Pseudomonas aeruginosa PA14 proteome under quorum-quenching lactonase treatments

Pseudomonas aeruginosa PA14 cultures were grown with one of two AHL-degrading lactonases, with both together, or with a catalytically inactive lactonase variant (SsoPox 5A8) as a control. Lactonases hydrolyse the acyl-homoserine lactone signals 3-oxo-C12 HSL and C4 HSL, which drive the Las and Rhl quorum-sensing circuits that control virulence factors and biofilm. SsoPox W263I is an engineered archaeal enzyme that prefers the long-chain 3-oxo-C12 HSL, whereas GcL has broader specificity and degrades C4 HSL more efficiently. The active enzymes were dosed to equal activity on 3-oxo-C12 HSL.

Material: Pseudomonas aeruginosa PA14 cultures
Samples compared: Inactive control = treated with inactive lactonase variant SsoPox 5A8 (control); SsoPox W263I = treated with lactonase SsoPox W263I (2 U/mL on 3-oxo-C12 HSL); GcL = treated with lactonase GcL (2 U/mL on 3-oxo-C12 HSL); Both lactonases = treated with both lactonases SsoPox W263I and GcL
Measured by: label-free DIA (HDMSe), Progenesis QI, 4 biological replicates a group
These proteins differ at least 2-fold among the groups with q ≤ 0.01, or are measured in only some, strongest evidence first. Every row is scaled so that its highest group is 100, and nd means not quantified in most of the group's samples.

gene	description	Inactive control	SsoPox W263I	GcL	Both lactonases
PA14_01490	Putative hemolysin	100	<1	9	<1
PA14_18820	Haem-oxygenase-associated N-terminal helices domain-containing protein	100	3	3	4
phzB2	Phenazine biosynthesis protein PhzB 2	100	2	3	2
PA14_18850	Putative lyase	100	5	2	5
iscU	Iron-sulfur cluster assembly scaffold protein IscU	100	1	1	<1
PA14_48770	Putative transcriptional regulator	100	2	5	4
phzM	Probable phenazine-specific methyltransferase	100	1	15	2
phzD1	Phenazine biosynthesis protein PhzD	100	7	12	7
lldD	L-lactate dehydrogenase	1	97	7	100
PA14_48590	Methyltransferase domain-containing protein	100	10	9	11
PA14_63780	Uncharacterized protein	4	82	91	100
phzE2	Phenazine biosynthesis protein PhzE	100	11	17	12
PA14_13170	Probable metal transporting P-type ATPase	100	13	12	12
mexH	RND efflux membrane fusion protein	100	10	13	11
PA14_13010	Methionine ABC transporter substrate-binding protein	17	100	2	94
chiC	Chitinase	100	24	8	29
PA14_18070	Putative periplasmic metal-binding protein	100	7	7	8
PA14_61190	Putative hemolysin activation/secretion protein	100	9	15	11
pqsE	Quinolone signal response protein	4	3	100	4
opmD	Outer membrane protein	100	19	18	23
PA14_26280	Putative chemotaxis transducer	100	19	13	25
motB	Chemotaxis protein MotB	5	69	5	100
PA14_05510	UPF0312 protein PA14_05510	100	22	24	24
mtnD	Acireductone dioxygenase	100	6	22	6
PA14_67840	Putative ABC-type amino acid transporter	17	100	70	99
pqsD	3-oxoacyl-[acyl-carrier-protein] synthase III	100	19	93	26
pstS	Phosphate-binding protein PstS	25	99	53	100
PA14_18810	Haem-oxygenase-associated N-terminal helices domain-containing protein	100	21	26	21
oprG	Outer membrane protein OprG	17	59	100	64
PA14_18860	Uncharacterized protein	100	26	24	29
phoB	Two-component response regulator PhoB	23	100	60	97
PA14_34030	Type VI secretion system tube protein Hcp	100	12	73	10
rplD	Large ribosomal subunit protein uL4	100	13	65	12
PA14_64520	Putative bacterioferritin	100	36	28	37
PA14_28460	DUF2789 domain-containing protein	16	57	21	100
PA14_29330	Uncharacterized protein	17	75	100	86
PA14_54180	TonB-dependent receptor	15	61	100	64
PA14_52060	Dehydrogenase	100	34	25	44
PA14_53730	Probable transcriptional regulator	11	67	40	100
phzF1	Probable phenazine biosynthesis protein	100	26	12	21
rmlA	Glucose-1-phosphate thymidylyltransferase	13	29	100	14
oadA	Putative transcarboxylase subunit	21	64	100	72
PA14_47550	Glutathione peroxidase	100	30	37	42
PA14_41950	Putative enoyl-CoA hydratase/isomerase	25	86	59	100
coaD	Phosphopantetheine adenylyltransferase	23	93	32	100
gcd	Glucose dehydrogenase	100	36	43	36
PA14_47490	Putative enzyme	16	92	24	100
accB	Biotin carboxyl carrier protein	17	91	30	100
ilvE	Branched-chain amino acid transferase	18	100	23	98
PA14_21960	Putative ABC transporter, periplasmic substrate-binding protein	58	88	37	100
purC	Phosphoribosylaminoimidazole-succinocarboxamide synthase	24	94	43	100
adhA	Alcohol dehydrogenase, zinc-containing	44	97	92	100
purF	Amidophosphoribosyltransferase	100	32	30	38
ppnP	Pyrimidine/purine nucleoside phosphorylase	50	81	28	100
ahcY	Adenosylhomocysteinase	100	58	37	68
phoU	Phosphate-specific transport system accessory protein PhoU	25	97	32	100
hflK	Protease subunit HflK	100	36	47	40
moaB2	Molybdenum cofactor biosynthesis protein B	100	31	56	36
PA14_34840	Putative non-ribosomal peptide synthetase	100	41	45	47
mgtA	Mg(2+) transport ATPase, P-type 2	28	100	41	81
metK	S-adenosylmethionine synthase	100	40	50	51
mexG	Putative membrane protein	100	45	37	50
tpx	Probable thiol peroxidase	100	40	67	43
PA14_57570	Ubiquinol-cytochrome c reductase iron-sulfur subunit	46	90	81	100
PA14_27710	Dehydrogenase	50	80	31	100
clpA	Putative ClpA/B protease ATP binding subunit	45	66	100	71
PA14_40030	Putative enzyme	100	30	57	36
exoU	ExoU	59	45	100	57
PA14_11320	DUF2796 domain-containing protein	43	47	100	68
oprH	PhoP/Q and low Mg2+ inducible outer membrane prote	46	45	100	55
PA14_13140	DUF1329 domain-containing protein	48	88	81	100
ycgM	Putative fumarylacetoacetate hydrolase family protein	44	74	68	100
PA14_56370	Putative amidase/protease	100	35	36	44
PA14_68070	Putative ABC transporter, periplasmic amino acid-binding protein	100	48	40	49
PA14_12900	Histone-like protein HU form N	100	41	87	58
ahpC	Putative alkyl hydroperoxide reductase subunit	39	100	92	68
msrA	Peptide methionine sulfoxide reductase MsrA	47	88	60	100
rplK	Large ribosomal subunit protein uL11	100	49	72	59
carB	Carbamoyl-phosphate synthase large chain	100	42	66	50
ssb	Single-stranded DNA-binding protein	44	87	62	100
frr	Ribosome-recycling factor	43	98	41	100
gap2	Glyceraldehyde-3-phosphate dehydrogenase-like protein	100	48	62	54
prs	Ribose-phosphate pyrophosphokinase	49	100	74	87

Phenazine biosynthesis proteins (PhzB2, PhzD1, PhzE2, PhzF1, PhzM), whose genes are quorum-sensing controlled, are highest with the inactive enzyme and far lower under every active lactonase treatment. The PQS operon products behave differently: PqsE peaks only under GcL, and PqsD stays near control levels under GcL but falls under SsoPox W263I and the combination. The phosphate-starvation regulator PhoB and the phosphate-binding protein PstS are highest with SsoPox W263I and with the enzyme mix, which as a whole resembles SsoPox W263I alone.